Title: Polar anionic metabolites in cecal contents of high-fat-fed C57BL/6J, 129S1 and 129S6 mice

Cecal contents were collected from male mice of three inbred strains fed a 60% fat diet for 12 weeks. The two 129 substrains are genetically similar but came from different vendors and so carry different gut microbiota, while C57BL/6J mice are prone to diet-induced obesity. Metabolites were analysed by HILIC chromatography with negative-mode mass spectrometry.

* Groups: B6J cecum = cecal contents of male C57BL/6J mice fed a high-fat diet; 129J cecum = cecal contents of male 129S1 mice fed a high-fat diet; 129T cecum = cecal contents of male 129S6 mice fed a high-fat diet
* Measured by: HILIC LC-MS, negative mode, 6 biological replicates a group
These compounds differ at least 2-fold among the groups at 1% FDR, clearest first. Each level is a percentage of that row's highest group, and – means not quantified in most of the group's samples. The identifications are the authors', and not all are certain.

Indolelactic acid: B6J cecum = 100, 129J cecum = 84, 129T cecum = <1; Malonic acid: B6J cecum = 18, 129J cecum = 31, 129T cecum = 100; Fumaric acid or Maleic acid: B6J cecum = 16, 129J cecum = 20, 129T cecum = 100; 2-Oxoglutaric acid: B6J cecum = 12, 129J cecum = 69, 129T cecum = 100; Taurodeoxycholic acid or Taurochenodeoxycholic acid: B6J cecum = 10, 129J cecum = 27, 129T cecum = 100; Sorbitol: B6J cecum = 26, 129J cecum = 100, 129T cecum = 70; Sebacic acid: B6J cecum = 24, 129J cecum = 100, 129T cecum = 80; Succinic acid: B6J cecum = 100, 129J cecum = 42, 129T cecum = 90; Hexose: B6J cecum = 43, 129J cecum = 44, 129T cecum = 100.

Indolelactic acid, a bacterial tryptophan metabolite, is abundant in C57BL/6J and 129S1 contents but close to undetected in 129S6 contents. Because the two 129 substrains are genetically close, this contrast points to their different microbiota. Malonate, fumarate or maleate, and taurine-conjugated deoxycholate or chenodeoxycholate are highest in 129S6 contents.